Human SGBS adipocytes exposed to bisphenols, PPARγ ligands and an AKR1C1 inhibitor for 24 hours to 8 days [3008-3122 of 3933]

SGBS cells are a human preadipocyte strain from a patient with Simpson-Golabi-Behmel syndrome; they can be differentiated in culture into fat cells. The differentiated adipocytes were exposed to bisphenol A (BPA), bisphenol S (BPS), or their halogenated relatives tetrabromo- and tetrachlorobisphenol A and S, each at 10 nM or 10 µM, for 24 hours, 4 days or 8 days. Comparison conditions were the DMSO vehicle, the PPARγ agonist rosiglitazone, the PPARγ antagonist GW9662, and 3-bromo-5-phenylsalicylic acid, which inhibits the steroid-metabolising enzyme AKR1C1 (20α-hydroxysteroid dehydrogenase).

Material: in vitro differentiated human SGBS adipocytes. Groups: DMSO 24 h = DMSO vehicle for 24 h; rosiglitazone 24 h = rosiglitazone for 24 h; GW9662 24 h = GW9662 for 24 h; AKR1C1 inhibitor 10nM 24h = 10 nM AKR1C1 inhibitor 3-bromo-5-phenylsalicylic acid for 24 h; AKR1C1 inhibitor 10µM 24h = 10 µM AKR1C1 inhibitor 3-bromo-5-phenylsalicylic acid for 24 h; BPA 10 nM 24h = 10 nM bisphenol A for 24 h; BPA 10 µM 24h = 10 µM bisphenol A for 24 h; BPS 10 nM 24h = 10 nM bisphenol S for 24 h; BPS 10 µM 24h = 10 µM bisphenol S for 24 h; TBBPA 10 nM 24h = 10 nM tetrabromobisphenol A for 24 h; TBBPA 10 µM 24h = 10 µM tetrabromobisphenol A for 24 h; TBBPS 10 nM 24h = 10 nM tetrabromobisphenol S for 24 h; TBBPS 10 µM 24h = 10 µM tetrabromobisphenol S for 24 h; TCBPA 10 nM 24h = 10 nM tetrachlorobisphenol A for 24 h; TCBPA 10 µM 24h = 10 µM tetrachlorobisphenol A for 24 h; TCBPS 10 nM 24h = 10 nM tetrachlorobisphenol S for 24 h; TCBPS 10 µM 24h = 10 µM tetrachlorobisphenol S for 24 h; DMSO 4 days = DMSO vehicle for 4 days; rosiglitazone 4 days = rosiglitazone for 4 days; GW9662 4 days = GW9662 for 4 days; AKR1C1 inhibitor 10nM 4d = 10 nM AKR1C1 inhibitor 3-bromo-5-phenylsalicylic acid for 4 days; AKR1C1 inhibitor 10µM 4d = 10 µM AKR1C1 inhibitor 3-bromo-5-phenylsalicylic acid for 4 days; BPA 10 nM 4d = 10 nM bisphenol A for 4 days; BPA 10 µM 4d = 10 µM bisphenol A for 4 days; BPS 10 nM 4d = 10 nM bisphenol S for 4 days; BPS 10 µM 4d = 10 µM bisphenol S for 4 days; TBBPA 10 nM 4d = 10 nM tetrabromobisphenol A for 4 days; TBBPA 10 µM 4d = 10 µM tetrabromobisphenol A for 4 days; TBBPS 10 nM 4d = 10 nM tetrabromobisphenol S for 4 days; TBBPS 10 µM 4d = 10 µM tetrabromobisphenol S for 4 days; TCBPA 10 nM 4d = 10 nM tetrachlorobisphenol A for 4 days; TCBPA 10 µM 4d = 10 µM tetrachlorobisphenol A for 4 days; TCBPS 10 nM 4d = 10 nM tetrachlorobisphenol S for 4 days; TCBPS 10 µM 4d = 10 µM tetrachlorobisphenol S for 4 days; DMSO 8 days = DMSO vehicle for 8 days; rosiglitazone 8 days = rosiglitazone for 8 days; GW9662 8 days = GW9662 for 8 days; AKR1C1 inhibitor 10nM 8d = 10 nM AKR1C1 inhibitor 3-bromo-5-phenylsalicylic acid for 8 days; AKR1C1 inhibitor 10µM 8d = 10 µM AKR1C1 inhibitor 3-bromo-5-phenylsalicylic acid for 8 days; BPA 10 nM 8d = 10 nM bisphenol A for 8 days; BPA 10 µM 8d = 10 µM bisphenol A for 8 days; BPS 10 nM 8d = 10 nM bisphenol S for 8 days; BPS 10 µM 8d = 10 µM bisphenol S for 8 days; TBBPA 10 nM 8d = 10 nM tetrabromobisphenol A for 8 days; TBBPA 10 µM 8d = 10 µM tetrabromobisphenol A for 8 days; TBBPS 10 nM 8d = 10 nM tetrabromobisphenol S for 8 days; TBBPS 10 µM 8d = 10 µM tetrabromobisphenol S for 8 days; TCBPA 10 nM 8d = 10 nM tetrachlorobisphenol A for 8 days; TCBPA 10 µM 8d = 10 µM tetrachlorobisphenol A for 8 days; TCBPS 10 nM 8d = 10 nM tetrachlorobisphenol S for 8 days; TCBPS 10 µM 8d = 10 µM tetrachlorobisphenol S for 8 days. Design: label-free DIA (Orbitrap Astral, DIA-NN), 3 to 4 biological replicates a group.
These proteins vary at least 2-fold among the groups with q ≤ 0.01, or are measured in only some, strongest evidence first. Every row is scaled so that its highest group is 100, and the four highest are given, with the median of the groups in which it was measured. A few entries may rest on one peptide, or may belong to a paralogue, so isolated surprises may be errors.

* Microtubule cross-linking factor 1 (MTCL1) [Q9Y4B5]; TCBPA 10 µM 8d (100), BPA 10 nM 8d (97), TCBPA 10 µM 4d (96), BPA 10 nM 4d (93), median of 51 (77)
* Fas-activated serine/threonine kinase (FASTK) [Q14296]; TCBPS 10 µM 24h (100), GW9662 24 h (83), GW9662 8 days (82), rosiglitazone 4 days (81), median of 51 (64)
* Four and a half LIM domains protein 3 (FHL3) [Q13643]; TCBPS 10 nM 4d (100), AKR1C1 inhibitor 10nM 4d (87), TCBPS 10 µM 4d (86), AKR1C1 inhibitor 10µM 4d (79), median of 51 (53)
* Protein MANBAL (MANBAL) [Q9NQG1]; rosiglitazone 24 h (100), GW9662 24 h (96), DMSO 24 h (93), TBBPA 10 nM 24h (91), median of 51 (69)
* SEC14-like protein 1 (SEC14L1) [Q92503]; TCBPA 10 nM 24h (100), rosiglitazone 8 days (89), BPA 10 µM 24h (88), TCBPS 10 nM 24h (87), median of 51 (75)
* Phosphopantothenoylcysteine decarboxylase (PPCDC) [Q96CD2]; BPS 10 nM 24h (100), BPA 10 µM 24h (64), TCBPS 10 µM 8d (41), TBBPA 10 nM 24h (36), median of 48 (18)
* Ubiquilin-4 (UBQLN4) [Q9NRR5]; BPA 10 nM 24h (100), TBBPS 10 µM 8d (91), TBBPS 10 nM 24h (86), BPS 10 µM 24h (79), median of 51 (51)
* Homeobox protein Hox-A5 (HOXA5) [P20719]; rosiglitazone 8 days (100), rosiglitazone 24 h (84), rosiglitazone 4 days (79), TCBPS 10 µM 24h (67), median of 51 (48)
* GMP reductase 1 (GMPR) [P36959]; rosiglitazone 8 days (100), rosiglitazone 24 h (82), TCBPS 10 µM 24h (79), TBBPS 10 µM 8d (79), median of 51 (58)
* ATP synthase peripheral stalk subunit F6, mitochondrial (ATP5PF) [P18859]; TBBPA 10 µM 8d (100), TBBPS 10 µM 8d (88), rosiglitazone 4 days (75), rosiglitazone 8 days (70), median of 51 (58)
* Sugar phosphate exchanger 3 (SLC37A3) [Q8NCC5]; TBBPA 10 µM 8d (100), TCBPA 10 µM 8d (68), BPA 10 µM 8d (66), TBBPA 10 nM 8d (63), median of 51 (49)
* Glycosylated lysosomal membrane protein (GLMP) [Q8WWB7]; TBBPA 10 µM 8d (100), TCBPA 10 µM 8d (80), BPA 10 nM 24h (76), TBBPA 10 µM 24h (75), median of 51 (66)
* Actin remodeling regulator NHS (NHS) [Q6T4R5]; TCBPA 10 µM 8d (100), TBBPA 10 µM 8d (98), TBBPA 10 µM 4d (94), TCBPA 10 µM 4d (92), median of 51 (65)
* NADH dehydrogenase [ubiquinone] 1 beta subcomplex subunit 11, mitochondrial (NDUFB11) [Q9NX14]; DMSO 4 days (100), GW9662 4 days (69), BPA 10 µM 4d (67), TCBPS 10 µM 4d (66), median of 51 (46)
* Membrane-bound glycerophospholipid O-acyltransferase 2 (MBOAT2) [Q6ZWT7]; TBBPA 10 µM 8d (100), BPS 10 nM 4d (89), TBBPA 10 µM 4d (88), AKR1C1 inhibitor 10nM 24h (88), median of 51 (69)
* Baculoviral IAP repeat-containing protein 2 (BIRC2) [Q13490]; TCBPS 10 nM 8d (100), TCBPA 10 nM 8d (100), AKR1C1 inhibitor 10µM 8d (90), TCBPA 10 nM 4d (89), median of 51 (77)
* Protein SPT2 homolog (SPTY2D1) [Q68D10]; TBBPS 10 µM 24h (100), rosiglitazone 24 h (93), rosiglitazone 4 days (91), TBBPA 10 µM 24h (86), median of 51 (58)
* Neuromedin-B (NMB) [P08949]; TBBPS 10 µM 4d (100), rosiglitazone 24 h (93), DMSO 24 h (89), TCBPS 10 µM 8d (86), median of 46 (45)
* Protein FAM171A1 (FAM171A1) [Q5VUB5]; AKR1C1 inhibitor 10nM 8d (100), BPS 10 nM 4d (97), DMSO 8 days (94), TBBPS 10 nM 8d (94), median of 51 (75)
* REST corepressor 3 (RCOR3) [Q9P2K3]; BPS 10 nM 4d (100), TCBPS 10 nM 4d (91), BPS 10 nM 8d (88), BPS 10 µM 4d (83), median of 51 (67)
* Na(+)/H(+) exchange regulatory cofactor NHE-RF3 (PDZK1) [Q5T2W1]; TCBPS 10 µM 24h (100), BPS 10 µM 24h (96), BPS 10 nM 4d (85), TBBPS 10 µM 24h (85), median of 49 (55)
* Beta-2-microglobulin (B2M) [P61769]; BPA 10 µM 24h (100), TBBPA 10 µM 8d (99), TBBPA 10 nM 24h (98), rosiglitazone 8 days (89), median of 51 (65)
* RAB7A-interacting MON1-CCZ1 complex subunit 1 (RIMOC1) [A6NDU8]; BPA 10 nM 4d (100), DMSO 4 days (98), TCBPA 10 nM 4d (95), TBBPS 10 nM 4d (91), median of 51 (73)
* 3'-5' exoribonuclease 1 (ERI1) [Q8IV48]; TCBPA 10 µM 8d (100), TBBPA 10 µM 8d (99), TBBPA 10 µM 4d (93), TBBPS 10 µM 8d (89), median of 51 (73)
* Octanoyl-[acyl-carrier-protein]:protein N-octanoyltransferase LIPT2, mitochondrial (LIPT2) [A6NK58]; TCBPA 10 µM 8d (100), TBBPS 10 µM 8d (97), rosiglitazone 8 days (95), TBBPA 10 nM 8d (92), median of 51 (70)
* Parathymosin (PTMS) [P20962]; DMSO 4 days (100), TCBPA 10 nM 4d (76), AKR1C1 inhibitor 10µM 8d (70), BPA 10 µM 4d (70), median of 51 (48)
* Eukaryotic translation initiation factor 2-alpha kinase 3 (EIF2AK3) [Q9NZJ5]; TCBPA 10 µM 8d (100), TBBPA 10 µM 8d (94), TCBPA 10 nM 24h (91), TCBPA 10 µM 4d (86), median of 51 (63)
* Carbonic anhydrase 2 (CA2) [P00918]; BPS 10 nM 4d (100), BPA 10 nM 4d (97), BPS 10 nM 24h (93), BPA 10 µM 4d (91), median of 51 (77)
* Dermatan-sulfate epimerase-like protein (DSEL) [Q8IZU8]; rosiglitazone 24 h (100), BPS 10 µM 24h (85), TBBPA 10 nM 24h (68), BPA 10 µM 24h (66), median of 50 (45)
* Divergent protein kinase domain 2A (DIPK2A) [Q8NDZ4]; BPA 10 µM 8d (100), TBBPA 10 µM 24h (99), BPA 10 µM 4d (96), TBBPS 10 µM 24h (96), median of 51 (82)
* F-box only protein 10 (FBXO10) [Q9UK96]; TCBPA 10 µM 8d (100), TBBPA 10 µM 4d (83), TBBPA 10 µM 8d (80), TCBPA 10 nM 24h (65), median of 47 (35)
* Uncharacterized protein C1orf50 (C1orf50) [Q9BV19]; BPA 10 µM 24h (100), BPS 10 nM 24h (92), TBBPS 10 µM 8d (83), TCBPA 10 µM 24h (68), median of 51 (40)
* 11-beta-hydroxysteroid dehydrogenase type 2 (HSD11B2) [P80365]; BPS 10 µM 24h (100), AKR1C1 inhibitor 10nM 24h (97), DMSO 24 h (95), TCBPA 10 µM 24h (93), median of 47 (51)
* Palmitoyltransferase ZDHHC7 (ZDHHC7) [Q9NXF8]; TCBPS 10 nM 24h (100), TCBPA 10 µM 24h (77), TBBPA 10 µM 24h (71), BPS 10 µM 24h (70), median of 49 (43)
* Cytochrome b5 (CYB5A) [P00167]; BPA 10 µM 24h (100), BPA 10 nM 24h (73), TCBPA 10 nM 24h (67), TBBPA 10 nM 24h (64), median of 51 (44)
* BAR/IMD domain-containing adapter protein 2-like 1 (BAIAP2L1) [Q9UHR4]; TBBPA 10 µM 4d (100), BPA 10 nM 24h (93), BPA 10 nM 4d (91), TCBPA 10 µM 8d (84), median of 32 (44)
* Genetic suppressor element 1 (GSE1) [Q14687]; TBBPS 10 µM 4d (100), BPS 10 nM 24h (96), TCBPS 10 µM 4d (96), TBBPS 10 µM 8d (93), median of 51 (77)
* Claudin domain-containing protein 1 (CLDND1) [Q9NY35]; TBBPA 10 µM 8d (100), AKR1C1 inhibitor 10µM 24h (74), BPS 10 nM 8d (74), BPA 10 nM 8d (73), median of 51 (60)
* AN1-type zinc finger protein 2B (ZFAND2B) [Q8WV99]; AKR1C1 inhibitor 10nM 8d (100), AKR1C1 inhibitor 10µM 8d (86), GW9662 8 days (85), BPS 10 µM 8d (77), median of 51 (59)
* Tyrosine-protein kinase transmembrane receptor ROR2 (ROR2) [Q01974]; TBBPA 10 µM 8d (100), BPA 10 nM 8d (94), TCBPA 10 µM 8d (89), DMSO 4 days (87), median of 51 (69)
* Sterol regulatory element-binding protein 2 (SREBF2) [Q12772]; TCBPA 10 µM 8d (100), TBBPA 10 µM 4d (87), TCBPA 10 nM 24h (80), TCBPA 10 µM 4d (70), median of 51 (42)
* Retinol-binding protein 1 (RBP1) [P09455]; TBBPA 10 µM 8d (100), TCBPA 10 µM 4d (84), TBBPA 10 µM 4d (78), TCBPA 10 µM 8d (76), median of 50 (52)
* Chromobox protein homolog 1 (CBX1) [P83916]; rosiglitazone 24 h (100), GW9662 24 h (93), TCBPS 10 nM 24h (89), BPA 10 nM 24h (88), median of 51 (60)
* Chondroitin sulfate glucuronyltransferase (CHPF2) [Q9P2E5]; GW9662 24 h (100), BPA 10 nM 24h (97), BPA 10 µM 8d (95), DMSO 24 h (94), median of 51 (82)
* Atrophin-1 (ATN1) [P54259]; DMSO 24 h (100), AKR1C1 inhibitor 10µM 24h (100), AKR1C1 inhibitor 10nM 8d (98), TCBPS 10 nM 4d (97), median of 51 (82)
* Protein ARK2N (ARK2N) [Q96B23]; rosiglitazone 8 days (100), rosiglitazone 24 h (95), DMSO 24 h (92), GW9662 24 h (89), median of 51 (66)
* Metastasis-associated protein MTA1 (MTA1) [Q13330]; AKR1C1 inhibitor 10nM 8d (100), TCBPS 10 µM 24h (94), BPS 10 nM 8d (90), BPA 10 nM 4d (89), median of 51 (80)
* SOSS complex subunit B1 (NABP2) [Q9BQ15]; GW9662 4 days (100), DMSO 24 h (97), TCBPA 10 µM 24h (92), GW9662 24 h (85), median of 51 (58)
* Activating transcription factor 7-interacting protein 1 (ATF7IP) [Q6VMQ6]; DMSO 24 h (100), rosiglitazone 24 h (90), AKR1C1 inhibitor 10nM 4d (90), AKR1C1 inhibitor 10nM 24h (87), median of 51 (73)
* S phase cyclin A-associated protein in the endoplasmic reticulum (SCAPER) [Q9BY12]; TBBPS 10 µM 4d (100), rosiglitazone 24 h (100), AKR1C1 inhibitor 10nM 4d (98), TBBPA 10 nM 4d (98), median of 51 (83)
* Peroxiredoxin-like 2C (PRXL2C) [Q7RTV5]; DMSO 8 days (100), AKR1C1 inhibitor 10nM 8d (98), TCBPA 10 nM 8d (97), BPA 10 µM 8d (94), median of 51 (75)
* Poliovirus receptor (PVR) [P15151]; TBBPA 10 µM 8d (100), TCBPA 10 nM 24h (69), AKR1C1 inhibitor 10nM 8d (68), TCBPA 10 µM 8d (65), median of 51 (56)
* S1 RNA-binding domain-containing protein 1 (SRBD1) [Q8N5C6]; TBBPA 10 µM 8d (100), TBBPA 10 µM 4d (94), TCBPA 10 µM 4d (82), TCBPA 10 µM 8d (80), median of 51 (63)
* ER lumen protein-retaining receptor 2 (KDELR2) [P33947]; TBBPA 10 µM 8d (100), TCBPA 10 µM 4d (78), TBBPA 10 nM 24h (74), TCBPA 10 µM 24h (74), median of 51 (54)
* E3 ubiquitin-protein ligase SIAH1 (SIAH1) [Q8IUQ4]; TBBPA 10 µM 8d (100), TCBPA 10 µM 8d (85), BPA 10 nM 24h (68), TCBPA 10 µM 4d (66), median of 49 (40)
* DNA-directed RNA polymerase I subunit RPA43 (POLR1F) [Q3B726]; BPS 10 µM 24h (100), TBBPS 10 µM 24h (96), GW9662 24 h (91), TCBPS 10 µM 24h (91), median of 51 (67)
* Semaphorin-3E (SEMA3E) [O15041]; BPS 10 µM 4d (100), AKR1C1 inhibitor 10µM 8d (87), BPS 10 µM 8d (75), TBBPS 10 nM 24h (32), median of 5 (75)
* Amyloid beta precursor protein binding family B member 1 (APBB1) [O00213]; TCBPA 10 nM 8d (100), AKR1C1 inhibitor 10nM 8d (96), TCBPS 10 nM 8d (89), TBBPA 10 nM 8d (88), median of 51 (73)
* Nucleolar GTP-binding protein 2 (GNL2) [Q13823]; TBBPA 10 µM 8d (100), DMSO 24 h (99), AKR1C1 inhibitor 10µM 24h (92), AKR1C1 inhibitor 10nM 24h (90), median of 51 (63)
* Msx2-interacting protein (SPEN) [Q96T58]; AKR1C1 inhibitor 10µM 24h (100), AKR1C1 inhibitor 10nM 24h (99), DMSO 24 h (75), BPA 10 µM 8d (66), median of 51 (52)
* Rab GTPase-binding effector protein 2 (RABEP2) [Q9H5N1]; TCBPS 10 µM 4d (100), BPA 10 nM 4d (95), TCBPA 10 nM 4d (93), BPS 10 µM 4d (90), median of 51 (70)
* Nicotinamide riboside kinase 1 (NMRK1) [Q9NWW6]; rosiglitazone 8 days (100), TBBPS 10 µM 8d (70), GW9662 24 h (69), rosiglitazone 24 h (67), median of 51 (55)
* Serine/threonine-protein phosphatase 2A regulatory subunit B'' subunit alpha (PPP2R3A) [Q06190]; BPA 10 nM 8d (100), GW9662 8 days (98), TCBPS 10 nM 8d (95), DMSO 8 days (94), median of 51 (73)
* Ankyrin repeat and BTB/POZ domain-containing protein 2 (ABTB2) [Q8N961]; TCBPA 10 nM 24h (100), AKR1C1 inhibitor 10nM 8d (91), BPA 10 µM 4d (90), TCBPA 10 nM 8d (90), median of 51 (70)
* Signal-induced proliferation-associated protein 1 (SIPA1) [Q96FS4]; DMSO 24 h (100), TBBPA 10 µM 8d (82), rosiglitazone 24 h (78), GW9662 24 h (70), median of 51 (47)
* Inositol 1,4,5-triphosphate receptor associated 1 (IRAG1) [Q9Y6F6]; TCBPA 10 µM 24h (100), BPA 10 nM 24h (95), TCBPA 10 nM 24h (82), TBBPA 10 µM 24h (78), median of 51 (58)
* Zinc finger MYM-type protein 3 (ZMYM3) [Q14202]; TCBPA 10 µM 24h (100), BPS 10 nM 4d (95), TBBPS 10 µM 4d (94), BPS 10 µM 4d (92), median of 51 (73)
* ERO1-like protein beta (ERO1B) [Q86YB8]; TCBPS 10 µM 8d (100), rosiglitazone 8 days (98), rosiglitazone 4 days (97), TBBPS 10 µM 8d (93), median of 51 (69)
* CUE domain-containing protein 2 (CUEDC2) [Q9H467]; rosiglitazone 24 h (100), rosiglitazone 8 days (92), DMSO 24 h (83), GW9662 24 h (80), median of 51 (56)
* Collagen alpha-1(XXIII) chain (COL23A1) [Q86Y22]; TBBPA 10 µM 8d (100), TCBPA 10 µM 8d (84), BPA 10 µM 4d (79), BPS 10 µM 24h (76), median of 50 (63)
* BTB/POZ domain-containing protein KCTD7 (KCTD7) [Q96MP8]; TBBPA 10 µM 4d (100), BPS 10 µM 4d (92), TBBPS 10 µM 4d (92), TCBPA 10 nM 24h (91), median of 51 (74)
* Zinc fingers and homeoboxes protein 3 (ZHX3) [Q9H4I2]; TBBPS 10 µM 24h (100), rosiglitazone 24 h (97), DMSO 24 h (92), BPS 10 nM 4d (91), median of 51 (80)
* BTB/POZ domain-containing protein KCTD15 (KCTD15) [Q96SI1]; TBBPA 10 µM 4d (100), TCBPA 10 µM 8d (75), TCBPA 10 µM 4d (67), rosiglitazone 4 days (62), median of 14 (46)
* Solute carrier family 12 member 6 (SLC12A6) [Q9UHW9]; TBBPA 10 µM 8d (100), TCBPA 10 µM 8d (76), TCBPA 10 µM 4d (70), BPA 10 µM 8d (69), median of 51 (55)
* Nucleotidyltransferase MB21D2 (MB21D2) [Q8IYB1]; TBBPA 10 µM 8d (100), TCBPA 10 µM 8d (95), TBBPA 10 µM 4d (82), TCBPA 10 µM 4d (73), median of 51 (57)
* 6-pyruvoyl tetrahydrobiopterin synthase (PTS) [Q03393]; TBBPA 10 µM 8d (100), BPA 10 nM 8d (67), AKR1C1 inhibitor 10nM 8d (60), TCBPA 10 µM 8d (56), median of 49 (40)
* mRNA decay activator protein ZFP36L2 (ZFP36L2) [P47974]; GW9662 24 h (100), TBBPA 10 nM 4d (100), BPS 10 nM 8d (98), TBBPS 10 nM 4d (98), median of 51 (80)
* Lysyl oxidase homolog 4 (LOXL4) [Q96JB6]; TCBPA 10 µM 8d (100), TBBPA 10 µM 8d (90), TCBPA 10 µM 4d (79), TBBPA 10 µM 4d (71), median of 51 (53)
* Ubiquitin carboxyl-terminal hydrolase isozyme L1 (UCHL1) [P09936]; TBBPA 10 µM 8d (100), TCBPA 10 nM 4d (85), BPA 10 nM 24h (84), TCBPA 10 µM 4d (79), median of 51 (62)
* Origin recognition complex subunit 4 (ORC4) [O43929]; BPA 10 µM 24h (100), TCBPS 10 µM 4d (98), TCBPS 10 µM 24h (94), TBBPS 10 µM 24h (93), median of 51 (71)
* Small ribosomal subunit protein mS33 (MRPS33) [Q9Y291]; rosiglitazone 8 days (100), GW9662 8 days (92), BPS 10 µM 8d (91), AKR1C1 inhibitor 10µM 8d (91), median of 51 (74)
* Protein rogdi homolog (ROGDI) [Q9GZN7]; TCBPS 10 nM 24h (100), BPS 10 µM 24h (89), TBBPS 10 µM 8d (88), TCBPA 10 nM 24h (86), median of 51 (76)
* NADPH-dependent 3-demethoxyubiquinone 3-hydroxylase, mitochondrial (COQ7) [Q99807]; GW9662 4 days (100), TCBPA 10 µM 4d (98), TBBPA 10 µM 8d (98), TBBPA 10 µM 4d (97), median of 51 (69)
* Phosphoglycerate mutase 2 (PGAM2) [P15259]; rosiglitazone 8 days (100), TCBPS 10 µM 8d (97), rosiglitazone 24 h (84), TBBPS 10 µM 8d (79), median of 51 (52)
* Apoptosis-associated speck-like protein containing a CARD (PYCARD) [Q9ULZ3]; BPS 10 nM 4d (100), BPA 10 µM 4d (99), TCBPS 10 nM 8d (97), TBBPA 10 µM 4d (91), median of 51 (68)
* Sorting nexin-7 (SNX7) [Q9UNH6]; GW9662 24 h (100), rosiglitazone 24 h (96), BPA 10 nM 24h (90), DMSO 24 h (89), median of 51 (71)
* Lysine-specific demethylase 5C (KDM5C) [P41229]; TBBPS 10 µM 24h (100), rosiglitazone 24 h (93), TBBPS 10 nM 24h (91), TCBPS 10 nM 24h (90), median of 51 (72)
* HIG1 domain family member 1A, mitochondrial (HIGD1A) [Q9Y241]; DMSO 24 h (100), rosiglitazone 8 days (97), GW9662 24 h (76), DMSO 4 days (69), median of 40 (32)
* Plexin-A2 (PLXNA2) [O75051]; AKR1C1 inhibitor 10nM 8d (100), BPA 10 µM 8d (93), AKR1C1 inhibitor 10µM 8d (93), BPA 10 nM 8d (88), median of 51 (69)
* Ras and Rab interactor 3 (RIN3) [Q8TB24]; TBBPA 10 µM 8d (100), BPS 10 µM 24h (81), TCBPA 10 µM 8d (76), GW9662 4 days (75), median of 51 (56)
* Cyclin-dependent kinase 2 (CDK2) [P24941]; TCBPA 10 nM 8d (100), BPA 10 nM 8d (97), DMSO 8 days (93), BPA 10 µM 8d (91), median of 51 (76)
* Influenza virus NS1A-binding protein (IVNS1ABP) [Q9Y6Y0]; rosiglitazone 8 days (100), AKR1C1 inhibitor 10nM 8d (83), GW9662 8 days (79), TBBPA 10 µM 24h (74), median of 51 (53)
* Nuclear autoantigenic sperm protein (NASP) [P49321]; TCBPA 10 nM 4d (100), GW9662 4 days (100), DMSO 4 days (91), GW9662 24 h (83), median of 51 (57)
* MARVEL domain-containing protein 1 (MARVELD1) [Q9BSK0]; TBBPA 10 µM 8d (100), TCBPA 10 µM 8d (80), TBBPA 10 µM 4d (75), AKR1C1 inhibitor 10nM 24h (72), median of 51 (55)
* Transcription factor Sp1 (SP1) [P08047]; DMSO 24 h (100), TBBPS 10 nM 24h (77), rosiglitazone 24 h (75), TBBPA 10 µM 24h (73), median of 51 (52)
* OTU domain-containing protein 1 (OTUD1) [Q5VV17]; TBBPA 10 µM 4d (100), TCBPA 10 µM 4d (82), BPA 10 nM 8d (77), BPS 10 nM 8d (74), median of 51 (57)
* Acidic leucine-rich nuclear phosphoprotein 32 family member B (ANP32B) [Q92688]; TCBPA 10 µM 8d (100), TCBPA 10 µM 4d (91), TBBPA 10 µM 8d (87), TBBPA 10 µM 4d (82), median of 51 (69)
* Kinesin light chain 3 (KLC3) [Q6P597]; DMSO 24 h (100), DMSO 8 days (88), rosiglitazone 24 h (85), DMSO 4 days (70), median of 51 (46)
* U3 small nucleolar RNA-associated protein 15 homolog (UTP15) [Q8TED0]; AKR1C1 inhibitor 10µM 24h (100), AKR1C1 inhibitor 10nM 24h (96), TBBPA 10 µM 8d (67), DMSO 24 h (63), median of 51 (44)
* Transmembrane and coiled-coil domain-containing protein 3 (TMCO3) [Q6UWJ1]; TCBPS 10 nM 8d (100), TBBPA 10 nM 8d (91), BPA 10 nM 8d (91), BPS 10 nM 8d (91), median of 51 (67)
* Protein S100-A6 (S100A6) [P06703]; TBBPS 10 µM 8d (100), TCBPS 10 nM 8d (97), TCBPA 10 nM 8d (96), BPA 10 nM 8d (96), median of 51 (70)
* Zinc finger protein 511 (ZNF511) [Q8NB15]; TBBPS 10 µM 8d (100), DMSO 24 h (95), rosiglitazone 8 days (95), rosiglitazone 24 h (90), median of 51 (44)
* Immunoglobulin J chain (JCHAIN) [P01591]; TCBPA 10 µM 4d (100), TCBPA 10 nM 4d (98), BPS 10 nM 4d (38)
* Serine/arginine-rich splicing factor 3 (SRSF3) [P84103]; TBBPS 10 nM 24h (100), TBBPS 10 µM 24h (95), BPS 10 nM 24h (94), TCBPS 10 µM 24h (91), median of 51 (75)
* tRNA-uridine aminocarboxypropyltransferase 2 (DTWD2) [Q8NBA8]; rosiglitazone 24 h (100), TCBPS 10 µM 8d (95), TBBPS 10 µM 4d (85), rosiglitazone 4 days (79), median of 51 (66)
* OX-2 membrane glycoprotein (CD200) [P41217]; TBBPA 10 µM 8d (100), TCBPA 10 µM 8d (86), AKR1C1 inhibitor 10nM 8d (75), BPA 10 nM 4d (74), median of 48 (51)
* Lysosomal cholesterol signaling protein (GPR155) [Q7Z3F1]; TCBPA 10 nM 4d (100), TBBPA 10 nM 8d (81), TCBPS 10 nM 4d (73), TCBPA 10 nM 8d (67), median of 26 (43)
* Transmembrane protein 94 (TMEM94) [Q12767]; TCBPA 10 nM 4d (100), DMSO 24 h (96), BPA 10 nM 8d (92), TCBPS 10 nM 8d (92), median of 51 (70)
* Pre-mRNA-splicing factor CWC22 homolog (CWC22) [Q9HCG8]; BPS 10 µM 24h (100), TCBPS 10 µM 24h (97), TCBPS 10 nM 24h (96), AKR1C1 inhibitor 10µM 24h (86), median of 51 (66)
* Protein canopy homolog 4 (CNPY4) [Q8N129]; TBBPS 10 µM 4d (100), TCBPS 10 nM 4d (99), BPS 10 nM 4d (97), TCBPS 10 µM 4d (96), median of 51 (66)
* SH2 domain-containing adapter protein B (SHB) [Q15464]; TBBPS 10 µM 8d (100), rosiglitazone 8 days (83), TBBPS 10 µM 4d (79), TCBPA 10 µM 8d (75), median of 51 (53)
* ORC ubiquitin ligase 1 (OBI1) [Q5W0B1]; TBBPA 10 µM 8d (100), DMSO 24 h (85), TCBPA 10 µM 8d (84), DMSO 4 days (79), median of 51 (54)
* Rho GTPase-activating protein 32 (ARHGAP32) [A7KAX9]; rosiglitazone 24 h (100), rosiglitazone 8 days (97), TBBPS 10 µM 4d (84), TBBPS 10 µM 8d (81), median of 51 (55)
* SPARC-related modular calcium-binding protein 1 (SMOC1) [Q9H4F8]; rosiglitazone 8 days (100), TBBPS 10 µM 8d (63), TCBPS 10 µM 8d (47), rosiglitazone 4 days (43), median of 15 (33)
* Protein CLN8 (CLN8) [Q9UBY8]; BPS 10 nM 8d (100), BPA 10 nM 8d (99), TBBPS 10 nM 8d (97), BPA 10 µM 8d (94), median of 51 (80)